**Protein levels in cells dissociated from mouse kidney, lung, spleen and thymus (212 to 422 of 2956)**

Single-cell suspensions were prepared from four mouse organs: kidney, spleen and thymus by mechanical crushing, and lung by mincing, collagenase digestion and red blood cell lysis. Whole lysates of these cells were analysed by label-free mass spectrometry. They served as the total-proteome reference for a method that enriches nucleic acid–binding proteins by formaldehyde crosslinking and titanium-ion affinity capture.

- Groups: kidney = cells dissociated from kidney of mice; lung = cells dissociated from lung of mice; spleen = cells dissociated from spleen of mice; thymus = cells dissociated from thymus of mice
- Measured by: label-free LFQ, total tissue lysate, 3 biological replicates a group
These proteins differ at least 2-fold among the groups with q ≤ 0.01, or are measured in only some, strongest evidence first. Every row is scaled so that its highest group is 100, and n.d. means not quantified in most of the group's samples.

Gene,Protein name,kidney,lung,spleen,thymus
Gstz1,Maleylacetoacetate isomerase,100,1,<1,1
Ndufs2,"NADH dehydrogenase [ubiquinone] iron-sulfur protein 2, mitochondrial",100,11,3,2
Nipsnap1,Protein NipSnap homolog 1,100,7,3,6
Ndrg1,Protein NDRG1,100,3,<1,2
Tf,Serotransferrin,12,100,7,2
Rpa1,Replication protein A 70 kDa DNA-binding subunit,n.d.,1,38,100
Epb42,Protein 4.2,1,100,1,n.d.
Uqcrfs1,"Cytochrome b-c1 complex subunit Rieske, mitochondrial",100,26,5,3
Aldh2,"Aldehyde dehydrogenase, mitochondrial",73,100,9,2
Itgb1,Integrin beta-1,24,100,4,3
Txnl1,Thioredoxin-like protein 1,2,19,31,100
Apex1,DNA repair nuclease/redox regulator APEX1,n.d.,1,100,47
Hmgb2,High mobility group protein B2,1,3,69,100
Septin9,Septin-9,<1,22,41,100
Fermt3,Fermitin family homolog 3,1,100,50,61
Cisd1,CDGSH iron-sulfur domain-containing protein 1,100,17,3,3
Gfm2,"Ribosome-releasing factor 2, mitochondrial",100,5,6,1
Hmgb1,High mobility group protein B1,3,4,72,100
Capg,Macrophage-capping protein,2,100,93,9
Lrpap1,Alpha-2-macroglobulin receptor-associated protein,100,36,3,2
Fth1,Ferritin heavy chain,1,100,19,15
Npm1,Nucleophosmin,n.d.,2,49,100
Elavl1,ELAV-like protein 1,3,26,100,92
Tagln2,Transgelin-2,3,100,33,19
Cpt1a,"Carnitine O-palmitoyltransferase 1, liver isoform",100,14,8,3
Aifm1,"Apoptosis-inducing factor 1, mitochondrial",100,17,5,5
Psmc2,26S proteasome regulatory subunit 7,3,32,66,100
Acsf3,"Malonate--CoA ligase ACSF3, mitochondrial",100,2,<1,<1
Xpo1,Exportin-1,<1,4,100,96
Cd74,H-2 class II histocompatibility antigen gamma chain,n.d.,54,100,2
Luc7l2,Putative RNA-binding protein Luc7-like 2,3,12,42,100
Mlycd,"Malonyl-CoA decarboxylase, mitochondrial",100,9,5,1
Cox6b1,Cytochrome c oxidase subunit 6B1,100,8,7,2
H2-K1,"H-2 class I histocompatibility antigen, K-B alpha chain",3,100,46,7
Myl12b,Myosin regulatory light chain 12B,3,90,100,91
Suox,"Sulfite oxidase, mitochondrial",100,7,1,2
Gcsh,"Glycine cleavage system H protein, mitochondrial",100,9,4,3
Cfl1,Cofilin-1,4,68,96,100
G6pdx,Glucose-6-phosphate 1-dehydrogenase X,3,100,61,27
Rap1b,Ras-related protein Rap-1b,3,100,24,18
Bpnt1,"3'(2'),5'-bisphosphate nucleotidase 1",100,10,7,4
Hprt1,Hypoxanthine-guanine phosphoribosyltransferase,2,22,51,100
Sord,Sorbitol dehydrogenase,100,28,4,7
Ndufb7,NADH dehydrogenase [ubiquinone] 1 beta subcomplex subunit 7,100,11,3,4
Ctss,Cathepsin S,n.d.,100,13,2
Lig1,DNA ligase 1,n.d.,<1,4,100
Ndufv1,"NADH dehydrogenase [ubiquinone] flavoprotein 1, mitochondrial",100,16,5,4
Ndufs1,"NADH-ubiquinone oxidoreductase 75 kDa subunit, mitochondrial",100,13,4,5
Slc3a2,Amino acid transporter heavy chain SLC3A2,100,13,4,7
Crat,Carnitine O-acetyltransferase,100,6,<1,<1
Ptgfrn,Prostaglandin F2 receptor negative regulator,1,100,n.d.,n.d.
Erlin2,Erlin-2,100,50,9,3
Cd9,CD9 antigen,4,100,2,n.d.
Abhd14b,Putative protein-lysine deacylase ABHD14B,100,9,3,1
Acadl,"Long-chain specific acyl-CoA dehydrogenase, mitochondrial",100,57,6,4
Nans,N-acetylneuraminate-9-phosphate synthase,1,16,100,74
Coq6,"Ubiquinone biosynthesis monooxygenase COQ6, mitochondrial",100,38,4,2
F11r,Junctional adhesion molecule A,2,100,n.d.,n.d.
Hnrnpul1,Heterogeneous nuclear ribonucleoprotein U-like protein 1,3,27,100,75
Esyt1,Extended synaptotagmin-1,3,100,41,20
Fkbp5,Peptidyl-prolyl cis-trans isomerase FKBP5,n.d.,3,10,100
Acads,"Short-chain specific acyl-CoA dehydrogenase, mitochondrial",100,12,4,7
Mcm6,DNA replication licensing factor MCM6,n.d.,2,14,100
Ndufs5,NADH dehydrogenase [ubiquinone] iron-sulfur protein 5,100,10,4,6
Ivd,"Isovaleryl-CoA dehydrogenase, mitochondrial",100,33,6,3
Mcm5,DNA replication licensing factor MCM5,n.d.,2,12,100
Cyb5a,Cytochrome b5,87,100,3,18
Auh,"Methylglutaconyl-CoA hydratase, mitochondrial",100,7,<1,<1
Psme1,Proteasome activator complex subunit 1,3,26,100,51
Itga2b,Integrin alpha-IIb,n.d.,100,2,n.d.
Dlst,"Dihydrolipoyllysine-residue succinyltransferase component of 2-oxoglutarate dehydrogenase complex, mitochondrial",100,40,5,4
Api5,Apoptosis inhibitor 5,n.d.,2,100,75
Eif2s3x,"Eukaryotic translation initiation factor 2 subunit 3, X-linked",2,12,75,100
Ppl,Periplakin,n.d.,100,n.d.,<1
Ndufc2,NADH dehydrogenase [ubiquinone] 1 subunit C2,100,14,8,3
Gpd1,"Glycerol-3-phosphate dehydrogenase [NAD(+)], cytoplasmic",100,4,2,n.d.
Krt8,"Keratin, type II cytoskeletal 8",<1,100,n.d.,n.d.
Ncaph,Condensin complex subunit 2,n.d.,n.d.,<1,100
Dlat,"Dihydrolipoyllysine-residue acetyltransferase component of pyruvate dehydrogenase complex, mitochondrial",100,36,2,3
Gart,Trifunctional purine biosynthetic protein adenosine-3,1,8,76,100
Eif2s1,Eukaryotic translation initiation factor 2 subunit 1,1,14,67,100
Pon2,Serum paraoxonase/arylesterase 2,8,100,8,2
Rps3a,Small ribosomal subunit protein eS1,5,24,83,100
Slc25a4,ADP/ATP translocase 1,100,35,7,5
Iars2,"Isoleucine--tRNA ligase, mitochondrial",100,22,7,3
G3bp1,Ras GTPase-activating protein-binding protein 1,3,16,40,100
Lars1,"Leucine--tRNA ligase, cytoplasmic",2,3,29,100
Alox12,Polyunsaturated fatty acid lipoxygenase ALOX12,n.d.,100,<1,n.d.
Cdk1,Cyclin-dependent kinase 1,n.d.,n.d.,<1,100
Sdha,"Succinate dehydrogenase [ubiquinone] flavoprotein subunit, mitochondrial",100,21,4,5
Vdac1,Non-selective voltage-gated ion channel VDAC1,100,29,6,11
Sdhb,"Succinate dehydrogenase [ubiquinone] iron-sulfur subunit, mitochondrial",100,20,4,5
Ssb,Lupus La protein homolog,2,14,66,100
Pck2,"Phosphoenolpyruvate carboxykinase [GTP], mitochondrial",70,100,42,5
Ckap4,Cytoskeleton-associated protein 4,19,100,23,2
Acaa2,"3-ketoacyl-CoA thiolase, mitochondrial",100,32,5,7
Pfas,Phosphoribosylformylglycinamidine synthase,1,7,91,100
Gstm1,Glutathione S-transferase Mu 1,52,100,10,2
Epb41l2,Band 4.1-like protein 2,3,100,28,38
Uqcrb,Cytochrome b-c1 complex subunit 7,100,26,4,5
Tsn,Translin,2,5,100,56
Phgdh,D-3-phosphoglycerate dehydrogenase,<1,18,33,100
Wdfy4,WD repeat- and FYVE domain-containing protein 4,n.d.,2,100,n.d.
Atp5f1c,"ATP synthase F(1) complex subunit gamma, mitochondrial",100,19,6,6
Gatd3,"Glutamine amidotransferase-like class 1 domain-containing protein 3, mitochondrial",100,10,4,2
Iars1,"Isoleucine--tRNA ligase, cytoplasmic",8,1,53,100
Acot13,Acyl-coenzyme A thioesterase 13,100,23,3,5
Ndufa2,NADH dehydrogenase [ubiquinone] 1 alpha subcomplex subunit 2,100,11,4,9
Cdc42,Cell division control protein 42 homolog,3,100,47,37
Rpl11,Large ribosomal subunit protein uL5,6,26,79,100
Prdx5,"Peroxiredoxin-5, mitochondrial",100,36,8,6
Abce1,ATP-binding cassette sub-family E member 1,4,21,71,100
Mcm3,DNA replication licensing factor MCM3,n.d.,<1,16,100
Asah1,Acid ceramidase,6,100,18,1
Idh3g,"Isocitrate dehydrogenase [NAD] subunit gamma 1, mitochondrial",100,12,5,2
Aldh3a2,Aldehyde dehydrogenase family 3 member A2,100,44,10,5
Nit2,Omega-amidase NIT2,100,5,7,8
Clpb,Mitochondrial disaggregase,100,n.d.,<1,2
Ndufb9,NADH dehydrogenase [ubiquinone] 1 beta subcomplex subunit 9,100,16,4,4
Uqcrq,Cytochrome b-c1 complex subunit 8,100,27,6,3
Flot1,Flotillin-1,15,100,4,3
Cox7a2,"Cytochrome c oxidase subunit 7A2, mitochondrial",100,14,5,2
Kars1,Lysine--tRNA ligase,9,5,56,100
Etfa,"Electron transfer flavoprotein subunit alpha, mitochondrial",100,22,5,4
Gsta4,Glutathione S-transferase A4,100,7,1,<1
Trap1,"Heat shock protein 75 kDa, mitochondrial",100,10,4,5
Pcbp1,Poly(rC)-binding protein 1,6,35,60,100
Sf3b3,Splicing factor 3B subunit 3,2,34,88,100
Swap70,Switch-associated protein 70,n.d.,<1,100,2
Myl6,Myosin light polypeptide 6,5,100,85,76
Rhog,Rho-related GTP-binding protein RhoG,4,100,98,69
Akr1a1,Aldo-keto reductase family 1 member A1,100,4,2,6
Nrdc,Nardilysin,2,2,77,100
Eprs1,Bifunctional glutamate/proline--tRNA ligase,5,4,60,100
Eefsec,Selenocysteine-specific elongation factor,2,n.d.,48,100
Plxnb2,Plexin-B2,60,100,1,n.d.
Nasp,Nuclear autoantigenic sperm protein,n.d.,3,15,100
Cryl1,Lambda-crystallin homolog,100,9,11,6
Hnrnpa0,Heterogeneous nuclear ribonucleoprotein A0,n.d.,3,82,100
Rcc2,Protein RCC2,n.d.,1,100,72
Fah,Fumarylacetoacetase,100,n.d.,<1,n.d.
Acss3,"Acyl-CoA synthetase short-chain family member 3, mitochondrial",100,3,<1,n.d.
Slc43a2,Large neutral amino acids transporter small subunit 4,100,n.d.,<1,n.d.
Ndufs7,"NADH dehydrogenase [ubiquinone] iron-sulfur protein 7, mitochondrial",100,13,3,4
Cox7b,"Cytochrome c oxidase subunit 7B, mitochondrial",100,n.d.,1,2
Fh,"Fumarate hydratase, mitochondrial",100,10,3,2
Etfdh,"Electron transfer flavoprotein-ubiquinone oxidoreductase, mitochondrial",100,35,3,5
Psmc3,26S proteasome regulatory subunit 6A,3,29,72,100
H6pd,GDH/6PGL endoplasmic bifunctional protein,41,100,4,9
Anxa6,Annexin A6,5,100,71,29
Ptges2,Prostaglandin E synthase 2,100,7,2,2
Acox1,Peroxisomal acyl-coenzyme A oxidase 1,100,2,n.d.,n.d.
Uqcr10,Cytochrome b-c1 complex subunit 9,100,12,7,4
Ddx6,Probable ATP-dependent RNA helicase DDX6,3,2,47,100
Ldhb,L-lactate dehydrogenase B chain,100,4,4,91
Ogdh,2-oxoglutarate dehydrogenase complex component E1,100,35,6,6
Metap2,Methionine aminopeptidase 2,2,4,20,100
Samm50,Sorting and assembly machinery component 50 homolog,100,15,6,8
Gpx1,Glutathione peroxidase 1,100,23,21,6
Eif3b,Eukaryotic translation initiation factor 3 subunit B,4,30,61,100
Pfkp,"ATP-dependent 6-phosphofructokinase, platelet type",2,38,87,100
Tubb5,Tubulin beta-5 chain,3,9,39,100
Ppa2,"Inorganic pyrophosphatase 2, mitochondrial",100,19,6,6
Dhrs4,Dehydrogenase/reductase SDR family member 4,100,15,6,6
Pdha1,"Pyruvate dehydrogenase E1 component subunit alpha, somatic form, mitochondrial",100,29,6,6
Hmgcl,"Hydroxymethylglutaryl-CoA lyase, mitochondrial",100,15,5,6
Ddx39b,Spliceosome RNA helicase Ddx39b,5,8,96,100
Ctsz,Cathepsin Z,5,100,22,8
Sfxn2,Sideroflexin-2,100,20,5,2
Nadk2,"NAD kinase 2, mitochondrial",100,9,3,2
Pakap,PALM2-AKAP2 fusion protein,n.d.,100,8,<1
Ech1,"Delta(3,5)-Delta(2,4)-dienoyl-CoA isomerase, mitochondrial",100,24,7,5
Uqcrc1,"Cytochrome b-c1 complex subunit 1, mitochondrial",100,26,7,7
Sdr39u1,Epimerase family protein SDR39U1,100,49,8,3
Atp5po,"ATP synthase peripheral stalk subunit OSCP, mitochondrial",100,33,6,6
Itgam,Integrin alpha-M,n.d.,100,33,2
Epb41l5,Band 4.1-like protein 5,36,100,2,n.d.
Gnaq,Guanine nucleotide-binding protein G(q) subunit alpha,22,100,2,n.d.
Rpl23a,Large ribosomal subunit protein uL23,5,22,76,100
Tpd52l2,Tumor protein D54,3,100,19,15
Cox4i1,"Cytochrome c oxidase subunit 4 isoform 1, mitochondrial",100,34,8,7
Slc25a11,Mitochondrial 2-oxoglutarate/malate carrier protein,100,21,11,5
Ndufa10,"NADH dehydrogenase [ubiquinone] 1 alpha subcomplex subunit 10, mitochondrial",100,17,5,4
Dcps,m7GpppX diphosphatase,<1,11,100,67
Vamp8,Vesicle-associated membrane protein 8,7,100,25,3
Ube2m,NEDD8-conjugating enzyme Ubc12,4,17,47,100
Ndufb8,"NADH dehydrogenase [ubiquinone] 1 beta subcomplex subunit 8, mitochondrial",100,7,9,6
Lamp1,Lysosome-associated membrane glycoprotein 1,24,100,12,6
Hist1h2bp/H2bc12/H2bc4/…,Histone H2B type 1-P,5,26,34,100
Ass1,Argininosuccinate synthase,100,2,13,9
Cox5a,"Cytochrome c oxidase subunit 5A, mitochondrial",100,27,5,5
Adam10,Disintegrin and metalloproteinase domain-containing protein 10,14,100,5,2
Afg3l2,Mitochondrial inner membrane m-AAA protease component AFG3L2,100,10,5,3
Ethe1,"Persulfide dioxygenase ETHE1, mitochondrial",100,10,6,4
Ndufs6,"NADH dehydrogenase [ubiquinone] iron-sulfur protein 6, mitochondrial",100,37,3,2
Psma5,Proteasome subunit alpha type-5,4,40,67,100
Anxa5,Annexin A5,6,100,12,15
Ndufs3,"NADH dehydrogenase [ubiquinone] iron-sulfur protein 3, mitochondrial",100,19,7,7
Nsun2,RNA cytosine C(5)-methyltransferase NSUN2,4,10,75,100
Icam2,Intercellular adhesion molecule 2,1,100,3,18
Abhd11,sn-1-specific diacylglycerol lipase ABHD11,100,22,1,n.d.
Fgb,Fibrinogen beta chain,n.d.,100,4,n.d.
Lta4h,Leukotriene A-4 hydrolase,4,27,100,84
Oxnad1,Oxidoreductase NAD-binding domain-containing protein 1,100,n.d.,1,2
Ngp,Neutrophilic granule protein,n.d.,100,98,1
Ndufa6,NADH dehydrogenase [ubiquinone] 1 alpha subcomplex subunit 6,100,13,3,3
Sod2,"Superoxide dismutase [Mn], mitochondrial",100,45,3,2
Rbm39,RNA-binding protein 39,3,8,70,100
Actr3,Actin-related protein 3,5,43,100,60
Pgs1,"CDP-diacylglycerol--glycerol-3-phosphate 3-phosphatidyltransferase, mitochondrial",n.d.,100,2,2
U2af2,Splicing factor U2AF 65 kDa subunit,n.d.,3,58,100